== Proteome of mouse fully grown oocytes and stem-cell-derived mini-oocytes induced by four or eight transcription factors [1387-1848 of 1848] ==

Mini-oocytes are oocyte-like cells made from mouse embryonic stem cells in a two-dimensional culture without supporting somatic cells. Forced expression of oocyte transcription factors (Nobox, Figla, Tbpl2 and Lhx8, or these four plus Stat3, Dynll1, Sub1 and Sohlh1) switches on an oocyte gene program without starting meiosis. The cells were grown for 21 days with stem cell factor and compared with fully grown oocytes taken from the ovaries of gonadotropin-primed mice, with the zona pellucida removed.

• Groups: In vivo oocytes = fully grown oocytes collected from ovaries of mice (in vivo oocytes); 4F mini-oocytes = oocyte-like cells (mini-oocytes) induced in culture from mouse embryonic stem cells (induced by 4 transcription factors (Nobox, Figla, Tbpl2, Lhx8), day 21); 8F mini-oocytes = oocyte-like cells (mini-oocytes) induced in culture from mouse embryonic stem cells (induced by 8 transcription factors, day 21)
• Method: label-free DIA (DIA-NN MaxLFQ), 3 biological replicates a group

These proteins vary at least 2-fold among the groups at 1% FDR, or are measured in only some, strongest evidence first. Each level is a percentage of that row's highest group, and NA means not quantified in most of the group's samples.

gene	name	In vivo oocytes	4F mini-oocytes	8F mini-oocytes
Pdzd11	PDZ domain-containing protein 11	100	41	52
Mapre1	Microtubule-associated protein RP/EB family member 1	43	91	100
App	Amyloid-beta precursor protein	NA	43	100
Cmas	N-acylneuraminate cytidylyltransferase	100	50	47
Tmem259	Membralin	100	36	65
Rnf17	RING finger protein 17	100	48	42
Abhd12	Lysophosphatidylserine lipase ABHD12	100	53	48
Borcs5	BLOC-1-related complex subunit 5	47	97	100
Pi4k2a	Phosphatidylinositol 4-kinase type 2-alpha	100	45	59
Slc27a1	Long-chain fatty acid transport protein 1	47	100	86
Clasp1	CLIP-associating protein 1	37	100	80
Rps13	Small ribosomal subunit protein uS15	37	99	100
Mrpl2	Large ribosomal subunit protein uL2m	45	93	100
Trim26	Tripartite motif-containing protein 26	100	45	82
Adam17	Disintegrin and metalloproteinase domain-containing protein 17	100	41	63
Rnf216	E3 ubiquitin-protein ligase RNF216	37	100	83
Cul4a	Cullin-4A	100	47	47
Specc1	Cytospin-B	NA	37	100
Uso1	General vesicular transport factor p115	100	47	64
Kif2a	Kinesin-like protein KIF2A	100	54	47
Gfm1	Elongation factor G, mitochondrial	100	51	48
Mlycd	Malonyl-CoA decarboxylase, mitochondrial	41	100	93
Pcbd2	4a-hydroxytetrahydrobiopterin dehydratase	46	100	84
Nolc1	Nucleolar and coiled-body phosphoprotein 1	44	100	85
Snrpa1	U2 small nuclear ribonucleoprotein A'	42	100	81
Washc4	WASH complex subunit 4	37	76	100
Pdxk	Pyridoxal kinase	38	99	100
Nck1	SH2/SH3 adapter protein Nck1	100	40	50
Lsm12	Protein LSM12	44	100	95
Eno1	Alpha-enolase	100	48	57
Fkbp1a	Peptidyl-prolyl cis-trans isomerase FKBP1A	45	40	100
Coro7	Coronin-7	42	100	64
Slc7a2	Cationic amino acid transporter 2	100	37	38
Srpra	Signal recognition particle receptor subunit alpha	100	52	44
Stk11ip	Serine/threonine-protein kinase 11-interacting protein	42	100	86
Hycc2	Hyccin 2	35	86	100
Dsn1	Kinetochore-associated protein DSN1 homolog	100	75	40
Acsl1	Long-chain-fatty-acid--CoA ligase 1	100	43	46
Arid1b	AT-rich interactive domain-containing protein 1B	43	100	69
Tpm3	Tropomyosin alpha-3 chain	37	61	100
Pnkp	Bifunctional polynucleotide phosphatase/kinase	42	88	100
Tor1aip1	Torsin-1A-interacting protein 1	NA	35	100
Pdxp	Chronophin	100	72	48
Ep400	E1A-binding protein p400	100	43	46
Adsl	Adenylosuccinate lyase	46	100	73
Tardbp	TAR DNA-binding protein 43	44	86	100
Ap3m2	AP-3 complex subunit mu-2	37	77	100
Mccc1	Methylcrotonoyl-CoA carboxylase subunit alpha, mitochondrial	100	51	43
Naa16	N-alpha-acetyltransferase 16, NatA auxiliary subunit	100	46	48
Gcnt4	Beta-1,3-galactosyl-O-glycosyl-glycoprotein beta-1,6-N-acetylglucosaminyltransferase 4	100	56	42
Wdr91	WD repeat-containing protein 91	46	100	82
Arhgdia	Rho GDP-dissociation inhibitor 1	100	45	57
Prxl2b	Prostamide/prostaglandin F synthase	46	100	89
Naa35	N-alpha-acetyltransferase 35, NatC auxiliary subunit	100	42	40
Zup1	Zinc finger-containing ubiquitin peptidase 1	100	45	55
Tefm	Transcription elongation factor, mitochondrial	46	100	76
Fmn2	Formin-2	100	37	47
Coa3	Cytochrome c oxidase assembly factor 3 homolog, mitochondrial	39	90	100
Ccdc186	Coiled-coil domain-containing protein 186	100	46	54
Cdk11b	Cyclin-dependent kinase 11B	46	100	79
Snx5	Sorting nexin-5	37	59	100
Tk2	Thymidine kinase 2, mitochondrial	100	38	49
Ints4	Integrator complex subunit 4	37	89	100
Gars1	Glycine--tRNA ligase	100	47	56
Vil1	Villin-1	100	47	46
Atp6v0d1	V-type proton ATPase subunit d 1	100	49	55
Asdurf	Asnsd1 upstream reading frame	100	59	45
Stx6	Syntaxin-6	41	100	61
Dnajc15	DnaJ homolog subfamily C member 15	37	100	53
Ctnnb1	Catenin beta-1	40	100	88
Rabep2	Rab GTPase-binding effector protein 2	100	43	60
Fhip1a	FHF complex subunit HOOK-interacting protein 1A	100	43	43
Wdr12	Ribosome biogenesis protein WDR12	44	65	100
Ap2a1	AP-2 complex subunit alpha-1	100	41	41
Rfx1	MHC class II regulatory factor RFX1	44	100	93
Bub1b	Mitotic checkpoint serine/threonine-protein kinase BUB1 beta	100	50	45
Vars1	Valine--tRNA ligase	48	99	100
Kpna2	Importin subunit alpha-1	100	54	42
Caskin2	Caskin-2	NA	37	100
Tex264	Testis-expressed protein 264 homolog	100	47	53
Lims1	LIM and senescent cell antigen-like-containing domain protein 1	NA	47	100
Stk25	Serine/threonine-protein kinase 25	100	47	65
Dars1	Aspartate--tRNA ligase, cytoplasmic	48	82	100
Gamt	Guanidinoacetate N-methyltransferase	100	43	NA
Frmd8	FERM domain-containing protein 8	100	40	48
Abcb7	Iron-sulfur clusters transporter ABCB7, mitochondrial	100	45	43
Niban2	Protein Niban 2	NA	44	100
Gnpnat1	Glucosamine 6-phosphate N-acetyltransferase	45	43	100
Chid1	Chitinase domain-containing protein 1	50	100	80
Znf451	E3 SUMO-protein ligase ZNF451	46	100	79
Pdxdc1	Pyridoxal-dependent decarboxylase domain-containing protein 1	50	100	71
Armc1	Armadillo repeat-containing protein 1	100	47	56
Mrps34	Small ribosomal subunit protein mS34	41	83	100
Fkbp8	Peptidyl-prolyl cis-trans isomerase FKBP8	100	60	41
Ccdc124	Coiled-coil domain-containing protein 124	41	100	80
Bacc1	BPTF-associated chromatin complex component 1	100	93	49
Elavl2	ELAV-like protein 2	48	100	100
Vps4b	Vacuolar protein sorting-associated protein 4B	47	100	80
Aldh6a1	Methylmalonate-semialdehyde/malonate-semialdehyde dehydrogenase [acylating], mitochondrial	39	100	41
Cpsf6	Cleavage and polyadenylation specificity factor subunit 6	39	100	97
Rbm12	RNA-binding protein 12	NA	100	41
Ulk3	Serine/threonine-protein kinase ULK3	44	98	100
Ncoa7	Nuclear receptor coactivator 7	NA	40	100
Snrnp70	U1 small nuclear ribonucleoprotein 70 kDa	44	100	91
Nsf	Vesicle-fusing ATPase	100	53	47
Rnf214	RING finger protein 214	100	46	39
Acsf2	Medium-chain acyl-CoA ligase ACSF2, mitochondrial	62	100	48
Wdr7	WD repeat-containing protein 7	49	100	77
Slc12a7	Solute carrier family 12 member 7	100	46	68
Immt	MICOS complex subunit Mic60	100	41	45
Ubr1	E3 ubiquitin-protein ligase UBR1	NA	39	100
Ube2m	NEDD8-conjugating enzyme Ubc12	100	50	56
Mrpl11	Large ribosomal subunit protein uL11m	38	85	100
Tsn	Translin	44	100	63
Rabggta	Geranylgeranyl transferase type-2 subunit alpha	100	47	64
Pacs2	Phosphofurin acidic cluster sorting protein 2	39	100	77
Rps6kc1	Ribosomal protein S6 kinase delta-1	NA	100	40
Rtn1	Reticulon-1	NA	46	100
Usp2	Ubiquitin carboxyl-terminal hydrolase 2	100	39	44
Oxnad1	Oxidoreductase NAD-binding domain-containing protein 1	44	100	88
Hgh1	Protein HGH1 homolog	43	84	100
Dmxl2	Dmx-like 2	49	100	76
Stk3	Serine/threonine-protein kinase 3	47	96	100
Mta1	Metastasis associated 1	43	100	57
Mtmr7	Phosphatidylinositol-3-phosphate phosphatase MTMR7	100	49	49
Pigx	GPI alpha-1,4-mannosyltransferase I, stabilizing subunit	46	87	100
Pgd	6-phosphogluconate dehydrogenase, decarboxylating	47	93	100
Cops7a	COP9 signalosome complex subunit 7a	100	41	47
Atg2b	Autophagy-related protein 2 homolog B	45	98	100
Snrpd2	Small nuclear ribonucleoprotein Sm D2	45	100	78
Cryz	Quinone oxidoreductase	48	100	73
Naga	Alpha-N-acetylgalactosaminidase	NA	37	100
Cant1	Soluble calcium-activated nucleotidase 1	NA	44	100
Mb21d2	Nucleotidyltransferase MB21D2	NA	100	42
Emc1	ER membrane protein complex subunit 1	41	85	100
Wasf2	Actin-binding protein WASF2	100	81	45
Csrp1	Cysteine and glycine-rich protein 1	96	43	100
Egln1	Egl nine homolog 1	100	53	42
Smarca2	SWI/SNF-related matrix-associated actin-dependent regulator of chromatin subfamily A member 2	40	100	55
Slc25a20	Mitochondrial carnitine/acylcarnitine carrier protein	49	90	100
Dctn2	Dynactin subunit 2	45	85	100
Psma1	Proteasome subunit alpha type-1	100	40	56
Ywhab	14-3-3 protein beta/alpha	100	43	79
Tmem260	Protein O-mannosyl-transferase TMEM260	NA	45	100
Csad	Cysteine sulfinic acid decarboxylase	100	53	43
Eif4g1	Eukaryotic translation initiation factor 4 gamma 1	100	53	48
Hspd1	60 kDa heat shock protein, mitochondrial	100	48	57
Exoc1	Exocyst complex component 1	100	47	59
Trappc14	Trafficking protein particle complex subunit 14	44	100	71
Slc12a2	Solute carrier family 12 member 2	46	100	93
Aldh16a1	Aldehyde dehydrogenase family 16 member A1	44	100	92
Tmem104	Transmembrane protein 104	37	NA	100
Napa	Alpha-soluble NSF attachment protein	100	43	55
Sos1	Son of sevenless homolog 1	43	100	84
Gstp2	Glutathione S-transferase P 2	100	48	63
Map4k4	Mitogen-activated protein kinase kinase kinase kinase 4	100	45	50
Stx17	Syntaxin-17	100	55	49
Plpp3	Phospholipid phosphatase 3	100	43	42
Ngrn	Neugrin	100	52	45
Mars1	Methionine--tRNA ligase, cytoplasmic	47	100	81
Nfkbib	NF-kappa-B inhibitor beta	100	42	48
Adprs	ADP-ribosylhydrolase ARH3	44	100	81
Pdia4	Protein disulfide-isomerase A4	100	43	42
Gsto1	Glutathione S-transferase omega-1	44	94	100
Clptm1l	Lipid scramblase CLPTM1L	100	47	77
Rfc4	Replication factor C subunit 4	50	100	85
Galnt2	Polypeptide N-acetylgalactosaminyltransferase 2	48	100	64
Esd	S-formylglutathione hydrolase	44	61	100
Agl	Glycogen debranching enzyme	50	100	83
Fgfr2	Fibroblast growth factor receptor	100	NA	42
Psmb6	Proteasome subunit beta type-6	100	41	54
Ccp110	Centriolar coiled-coil protein of 110 kDa	NA	100	47
Keap1	Kelch-like ECH-associated protein 1	47	64	100
Dnaja1	DnaJ homolog subfamily A member 1	100	50	58
Prrc2c	Protein PRRC2C	100	59	50
Nt5dc1	5'-nucleotidase domain-containing protein 1	NA	48	100
Pik3c3	Phosphatidylinositol 3-kinase catalytic subunit type 3	100	52	50
Rpl22	Large ribosomal subunit protein eL22	46	100	78
Rabggtb	Geranylgeranyl transferase type-2 subunit beta	100	44	57
Gnaq	Guanine nucleotide-binding protein G(q) subunit alpha	100	46	82
Snd1	Staphylococcal nuclease domain-containing protein 1	44	95	100
Hmgcs1	Hydroxymethylglutaryl-CoA synthase, cytoplasmic	49	94	100
Rpap2	Putative RNA polymerase II subunit B1 CTD phosphatase Rpap2	43	95	100
Psap	Prosaposin	50	100	91
Ccdc90b	Coiled-coil domain-containing protein 90B, mitochondrial	44	100	66
AU015836	Mitochondrial intermembrane space import and assembly protein 40	100	72	50
Hmgcr	3-hydroxy-3-methylglutaryl-coenzyme A reductase	NA	43	100
Uchl3	Ubiquitin carboxyl-terminal hydrolase isozyme L3	100	96	44
Gse1	Genetic suppressor element 1	NA	43	100
Ppp6r3	Serine/threonine-protein phosphatase 6 regulatory subunit 3	49	100	94
Ak3	GTP:AMP phosphotransferase AK3, mitochondrial	NA	44	100
Mapk3	Mitogen-activated protein kinase 3	100	55	47
Rplp2	Large ribosomal subunit protein P2	47	88	100
Hnrnpa1	Heterogeneous nuclear ribonucleoprotein A1	49	100	85
Lars1	Leucine--tRNA ligase, cytoplasmic	100	45	58
Clns1a	Methylosome subunit pICln	100	53	48
Mrps30	Large ribosomal subunit protein mL65	46	100	97
Mrpl22	Large ribosomal subunit protein uL22m	47	70	100
Avl9	Late secretory pathway protein AVL9 homolog	44	100	94
Bpnt1	3'(2'),5'-bisphosphate nucleotidase 1	47	72	100
Rai14	Ankycorbin	100	48	52
Gsk3a	Glycogen synthase kinase-3 alpha	49	87	100
Dohh	Deoxyhypusine hydroxylase	48	100	91
Idh3g	Isocitrate dehydrogenase [NAD] subunit gamma 1, mitochondrial	48	100	80
Spg7	Mitochondrial inner membrane m-AAA protease component paraplegin	47	90	100
Trappc9	Trafficking protein particle complex subunit 9	48	100	85
Abcg2	Broad substrate specificity ATP-binding cassette transporter ABCG2	NA	43	100
Necap1	Adaptin ear-binding coat-associated protein 1	50	100	88
Vps16	Vacuolar protein sorting-associated protein 16 homolog	48	79	100
Mtres1	Mitochondrial transcription rescue factor 1	49	100	95
Plekhm1	Pleckstrin homology domain-containing family M member 1	100	50	64
Safb2	Scaffold attachment factor B2	50	100	86
Slc25a42	Mitochondrial coenzyme A transporter SLC25A42	47	81	100
Parp12	Protein mono-ADP-ribosyltransferase PARP12	48	64	100
Agfg1	Arf-GAP domain and FG repeat-containing protein 1	49	92	100
Smchd1	Structural maintenance of chromosomes flexible hinge domain-containing protein 1	48	100	67
Rbck1	RanBP-type and C3HC4-type zinc finger-containing protein 1	49	100	81
Ccdc93	Coiled-coil domain-containing protein 93	47	100	69
Sccpdh	Saccharopine dehydrogenase-like oxidoreductase	49	100	73
Slc25a14	Brain mitochondrial carrier protein 1	45	100	86
Tradd	Tumor necrosis factor receptor type 1-associated DEATH domain protein	49	71	100
Myl10	Myosin, light chain 10, regulatory	NA	23	100
Actr2	Actin-related protein 2	100	45	66
Dpp3	Dipeptidyl peptidase 3	48	74	100
Mgrn1	E3 ubiquitin-protein ligase MGRN1	100	46	46
Fyttd1	UAP56-interacting factor	NA	100	43
Tubgcp3	Gamma-tubulin complex component 3	100	48	81
Cmpk1	UMP-CMP kinase	100	45	59
Gpd1l	Glycerol-3-phosphate dehydrogenase 1-like protein	NA	38	100
Bloc1s4	Biogenesis of lysosome-related organelles complex 1 subunit 4	48	100	93
Cox5b	Cytochrome c oxidase subunit 5B, mitochondrial	47	76	100
Ddx6	Probable ATP-dependent RNA helicase DDX6	100	52	46
Epb41	Protein 4.1	49	65	100
Fkbp15	FK506-binding protein 15	47	80	100
Smg7	Nonsense-mediated mRNA decay factor SMG7	49	100	85
Git2	GIT ArfGAP 2	46	62	100
Sgsm3	Small G protein signaling modulator 3	45	96	100
Sp140l2	Sp140 nuclear body protein like 2	48	100	53
Trim3	Tripartite motif-containing protein 3	48	100	85
Nmd3	60S ribosomal export protein NMD3	NA	49	100
Tubb4a	Tubulin beta-4A chain	100	NA	32
Cyb5a	Cytochrome b5	100	66	49
Tiprl	TIP41-like protein	47	100	90
Snap47	Synaptosomal-associated protein 47	100	48	58
Actn3	Alpha-actinin-3	100	47	52
Eif3k	Eukaryotic translation initiation factor 3 subunit K	100	49	59
Vasp	Vasodilator-stimulated phosphoprotein	NA	39	100
Fut11	GDP-fucose protein O-fucosyltransferase 4	100	46	65
Pals2	Protein PALS2	47	100	98
Hsp90b1	Endoplasmin	100	49	47
Smarcd1	SWI/SNF-related matrix-associated actin-dependent regulator of chromatin subfamily D member 1	NA	100	43
Prkd2	Serine/threonine-protein kinase D2	49	100	80
Pip4k2a	Phosphatidylinositol 5-phosphate 4-kinase type-2 alpha	100	66	48
Afap1	Actin filament-associated protein 1	NA	44	100
Card9	Caspase recruitment domain-containing protein 9	NA	100	50
Tjp2	Tight junction protein 2	61	48	100
Mtss1	Protein MTSS 1	47	84	100
Prickle2	Prickle-like protein 2	NA	100	39
Cog7	Conserved oligomeric Golgi complex subunit 7	100	50	87
Gne	Bifunctional UDP-N-acetylglucosamine 2-epimerase/N-acetylmannosamine kinase	NA	53	100
Gstk1	Glutathione S-transferase kappa 1	100	49	88
Rabl6	Rab-like protein 6	49	100	77
Trim12c	Tripartite motif-containing 12C	NA	100	56
Acadl	Long-chain specific acyl-CoA dehydrogenase, mitochondrial	50	100	80
Gnb1l	Guanine nucleotide-binding protein subunit beta-like protein 1	100	54	50
Cog1	Conserved oligomeric Golgi complex subunit 1	100	49	54
Tle1	Transducin-like enhancer protein 1	NA	100	51
Esyt3	Extended synaptotagmin-3	NA	100	54
Slc39a7	Zinc transporter SLC39A7	NA	51	100
Sgsm2	Small G protein signaling modulator 2	80	100	50
Aplp2	Amyloid beta precursor like protein 2	NA	100	36
Eml2	Echinoderm microtubule-associated protein-like 2	NA	51	100
Rbmxl1	RNA binding motif protein, X-linked-like-1	NA	100	41
Ccdc47	PAT complex subunit CCDC47	NA	43	100
Riox2	Bifunctional lysine-specific demethylase and histidyl-hydroxylase	NA	100	55
Lgals1	Galectin-1	NA	54	100
Ythdc1	YTH domain-containing protein 1	NA	100	49
Eci2	Enoyl-CoA delta isomerase 2	NA	58	100
Psme1	Proteasome activator complex subunit 1	NA	57	100
Wnk3	Serine/threonine-protein kinase WNK3	NA	100	61
Rad21	Double-strand-break repair protein rad21 homolog	NA	36	100
Myh7b	Myosin-7B	NA	57	100
Sdk1	Protein sidekick-1	NA	100	55
Nck2	Cytoplasmic protein NCK2	NA	100	53
Crebbp	Histone lysine acetyltransferase CREBBP	NA	100	57
Fubp3	Far upstream element (FUSE) binding protein 3	NA	63	100
Zfp217	Zinc finger protein 217	NA	100	63
Pnn	Pinin	NA	100	51
Ylpm1	YLP motif-containing protein 1	NA	100	63
Snrpb	Small nuclear ribonucleoprotein-associated protein B	NA	100	62
Melk	Maternal embryonic leucine zipper kinase	NA	100	65
Bclaf3	BCLAF1 and THRAP3 family member 3	NA	100	63
Dbi	Acyl-CoA-binding protein	NA	48	100
Samd1	Sterile alpha motif domain-containing protein 1	NA	57	100
Rbm15	RNA-binding protein 15	NA	100	59
Clic6	Chloride intracellular channel protein 6	NA	100	68
Rpp14	Hydroxyacyl-thioester dehydratase type 2	NA	62	100
Arl6ip5	PRA1 family protein 3	NA	64	100
Pou2f2	POU domain, class 2, transcription factor 2	NA	100	59
Ccnt2	Cyclin-T2	NA	100	63
Wiz	Protein Wiz	NA	100	59
Arid1a	AT-rich interactive domain-containing protein 1A	NA	100	66
Ifi30	Gamma-interferon-inducible lysosomal thiol reductase	NA	100	61
Epcam	Epithelial cell adhesion molecule	NA	64	100
Pmf1	Polyamine-modulated factor 1	NA	100	64
Nemp1	Nuclear envelope integral membrane protein 1	NA	100	66
Zfp512b	Zinc finger protein 512B	NA	100	60
Gas8	Dynein regulatory complex subunit 4	NA	100	66
Hnrnpll	Heterogeneous nuclear ribonucleoprotein L-like	NA	100	70
Etnk1	Ethanolamine kinase 1	NA	100	68
Nifk	MKI67 FHA domain-interacting nucleolar phosphoprotein	NA	100	63
Bclaf1	Bcl-2-associated transcription factor 1	NA	100	63
Hmgb3	High mobility group protein B3	NA	100	70
Wdr3	WD repeat-containing protein 3	NA	68	100
Atf6b	Cyclic AMP-dependent transcription factor ATF-6 beta	NA	100	67
Npl	N-acetylneuraminate lyase	NA	100	70
Nop16	Nucleolar protein 16	NA	100	73
Abca5	Cholesterol transporter ABCA5	NA	75	100
Rap1gap	Rap1 GTPase-activating protein 1	NA	71	100
Tcf3	Transcription factor E2-alpha	NA	100	73
Znf318	Zinc finger protein 318	NA	100	74
Ccdc43	Coiled-coil domain-containing protein 43	NA	100	68
Surf6	Surfeit locus protein 6	NA	72	100
Champ1	Chromosome alignment-maintaining phosphoprotein 1	NA	100	76
Hexa	Beta-hexosaminidase subunit alpha	NA	60	100
Snf8	Vacuolar-sorting protein SNF8	NA	100	69
Heatr3	HEAT repeat-containing protein 3	NA	72	100
Bach2	Transcription regulator protein BACH2	NA	75	100
Srsf6	Serine/arginine-rich splicing factor 6	NA	100	72
Psat1	Phosphoserine aminotransferase	NA	65	100
Cgnl1	Cingulin-like protein 1	NA	100	75
Mtnap1	Mitochondrial nucleoid-associated protein 1	NA	75	100
Mtm1	Myotubularin	NA	100	78
Prps1	Ribose-phosphate pyrophosphokinase 1	NA	100	78
Sltm	SAFB-like transcription modulator	NA	100	78
Strbp	Spermatid perinuclear RNA-binding protein	NA	100	76
Uqcrfs1	Cytochrome b-c1 complex subunit Rieske, mitochondrial	100	NA	69
Coil	Coilin	NA	100	76
Heatr1	HEAT repeat-containing protein 1	NA	79	100
Dars2	Aspartate--tRNA ligase, mitochondrial	NA	100	74
Magohb	Protein mago nashi homolog 2	NA	73	100
Eloa	Elongin-A	NA	100	76
Ppig	Peptidyl-prolyl cis-trans isomerase G	NA	100	70
Garnl3	GTPase-activating Rap/Ran-GAP domain-like protein 3	NA	100	70
Usp42	Ubiquitin carboxyl-terminal hydrolase 42	NA	100	77
Poldip3	Polymerase delta-interacting protein 3	NA	100	80
Snx2	Sorting nexin-2	NA	78	100
Vrk2	Serine/threonine-protein kinase VRK2	NA	100	77
Lamc1	Laminin subunit gamma-1	NA	69	100
Tbc1d17	TBC1 domain family member 17	NA	100	75
Pus1	Pseudouridylate synthase 1 homolog	NA	69	100
Tnrc6c	Trinucleotide repeat-containing gene 6C protein	NA	68	100
Kpna1	Importin subunit alpha-5	NA	100	69
Bzw2	eIF5-mimic protein 1	NA	100	80
Btbd2	BTB domain containing 2	NA	100	81
Thumpd1	THUMP domain-containing protein 1	NA	100	81
Polr2a	DNA-directed RNA polymerase II subunit RPB1	NA	100	83
Ranbp10	Ran-binding protein 10	NA	78	100
Ddx21	Nucleolar RNA helicase 2	NA	82	100
Nek4	Serine/threonine-protein kinase Nek4	NA	100	84
Map1s	Microtubule-associated protein 1S	NA	76	100
Cdc27	Cell division cycle protein 27 homolog	NA	100	85
Abt1	Activator of basal transcription 1	NA	100	83
Ctsa	Lysosomal protective protein	NA	100	80
Toe1	Target of EGR1 protein 1	NA	100	84
Asrgl1	Isoaspartyl peptidase/L-asparaginase	NA	100	81
Mybbp1a	Myb-binding protein 1A	NA	79	100
Dlg2	Disks large homolog 2	NA	100	81
Gtdc1	tRNA-queuosine alpha-mannosyltransferase	NA	100	88
Gstm1	Glutathione S-transferase Mu 1	NA	100	85
Atrip	ATR-interacting protein	NA	100	87
Adarb1	Double-stranded RNA-specific editase 1	NA	100	87
Gaa	Lysosomal alpha-glucosidase	NA	84	100
Commd7	COMM domain-containing protein 7	NA	86	100
Ripk4	Receptor-interacting serine/threonine-protein kinase 4	NA	100	89
Prpsap1	Phosphoribosyl pyrophosphate synthase-associated protein 1	NA	86	100
Ltv1	Protein LTV1 homolog	NA	100	88
Kdm1a	Lysine-specific histone demethylase 1A	NA	84	100
Fkbp14	Peptidyl-prolyl cis-trans isomerase FKBP14	NA	100	83
Elp4	Elongator complex protein 4	NA	100	88
Tmx2	Thioredoxin-related transmembrane protein 2	NA	85	100
Gtpbp4	GTP-binding protein 4	NA	100	88
Kitlg	Kit ligand	NA	88	100
Ppm1a	Protein phosphatase 1A	NA	100	91
Man2b1	Lysosomal alpha-mannosidase	NA	100	89
Trip11	Thyroid hormone receptor interactor 11	NA	90	100
Psme2	Proteasome activator complex subunit 2	NA	89	100
Kifap3	Kinesin-associated protein 3	NA	100	89
Ubtf	Nucleolar transcription factor 1	NA	90	100
Cryzl1	Quinone oxidoreductase-like protein 1	NA	92	100
H1-2/H1-3	Histone H1.2	NA	100	91
Gorab	RAB6-interacting golgin	NA	89	100
Znf687	Zinc finger protein 687	NA	100	93
Mphosph10	U3 small nucleolar ribonucleoprotein protein MPP10	NA	90	100
Cebpz	CCAAT/enhancer-binding protein zeta	NA	93	100
Rlim	E3 ubiquitin-protein ligase RLIM	NA	95	100
Rrp1	Ribosomal RNA processing protein 1 homolog A	NA	93	100
Hars2	Histidine--tRNA ligase, mitochondrial	NA	100	94
Prps2	Ribose-phosphate pyrophosphokinase 2	NA	93	100
5730455P16Rik		NA	100	95
Tcerg1	Transcription elongation regulator 1	NA	100	95
Ddx18	ATP-dependent RNA helicase DDX18	NA	100	95
Crnkl1	Crooked neck-like protein 1	NA	94	100
Snw1	SNW domain-containing protein 1	NA	96	100
Vps26c	Vacuolar protein sorting-associated protein 26C	NA	97	100
Miga2	Mitoguardin 2	NA	97	100
Nhlrc3	NHL repeat-containing protein 3	NA	100	97
Gnl3	Guanine nucleotide-binding protein-like 3	NA	98	100
Map7d1	MAP7 domain-containing protein 1	NA	100	98
Qki	KH domain-containing RNA-binding protein QKI	NA	98	100
Mrm3	rRNA methyltransferase 3, mitochondrial	NA	99	100
Zyg11b	Protein zyg-11 homolog B	NA	99	100
Grpel2	GrpE protein homolog 2, mitochondrial	NA	99	100
Hmox1	Heme oxygenase 1	NA	99	100
Gls	glutaminase	NA	99	100
Nlrp9c	NACHT, LRR and PYD domains-containing protein 9C	100	NA	NA
Mreg	Melanoregulin	NA	100	NA
Csrp2	Cysteine and glycine-rich protein 2	100	NA	NA
Dclk1	non-specific serine/threonine protein kinase	100	NA	NA
Rapgef5	Rap guanine nucleotide exchange factor 5	100	NA	NA
Plp1	Myelin proteolipid protein	100	NA	NA
Npr2	Atrial natriuretic peptide receptor 2	100	NA	NA
Prr5l	Proline-rich protein 5-like	100	NA	NA
Coq4	Ubiquinone biosynthesis protein COQ4 homolog, mitochondrial	NA	100	NA
Cemip2	Cell surface hyaluronidase	100	NA	NA
Gab1	Growth factor receptor bound protein 2-associated protein 1	NA	NA	100
Scg3	Secretogranin-3	100	NA	NA
Clu	Clusterin	100	NA	NA
Apob	Apolipoprotein B-100	NA	NA	100
Bag3	BAG family molecular chaperone regulator 3	NA	NA	100
Heph	Hephaestin	100	NA	NA
Phex	Phosphate-regulating neutral endopeptidase PHEX	100	NA	NA
Sytl2	Synaptotagmin-like protein 2	100	NA	NA
Arhgap28	Rho GTPase-activating protein 28	100	NA	NA
Bag2	BAG family molecular chaperone regulator 2	NA	NA	100
Apoa1	Apolipoprotein A-I	100	NA	NA
Nphp4	Nephrocystin-4	NA	100	NA
Mme	Neprilysin	NA	NA	100
Pramel25	PRAME like 25	100	NA	NA
Serpinb6b	NK13	NA	NA	100
Tf	Serotransferrin	100	NA	NA
Sparc	SPARC	NA	NA	100
Tktl2	Transketolase-like protein 2	100	NA	NA
Fthl17a	Ferritin	NA	NA	100
Pramel32	PRAME like 32	100	NA	NA
Itga2	Integrin alpha-2	100	NA	NA
Pxmp2	Peroxisomal membrane protein 2	100	NA	NA
Alb	Albumin	100	NA	NA
Lig4	DNA ligase 4	100	NA	NA
Mastl	Serine/threonine-protein kinase greatwall	100	NA	NA
Tenm4	Teneurin-4	100	NA	NA
Synpo	Synaptopodin	100	NA	NA
Oas1h	2',5'-oligoadenylate synthetase-like 6	100	NA	NA
Vtn	Vitronectin	100	NA	NA
Col13a1	Collagen alpha-1(XIII) chain	100	NA	NA
Dazl	Deleted in azoospermia-like	100	NA	NA
Ptrhd1	Putative peptidyl-tRNA hydrolase PTRHD1	100	NA	NA
Hbb-y	Hemoglobin subunit epsilon-Y2	NA	100	NA
Flnc	Filamin-C	NA	NA	100
Serpina3k	Serine protease inhibitor A3K	100	NA	NA
Oog2	Oogenesin-2	100	NA	NA
Ccno	Cyclin-O	100	NA	NA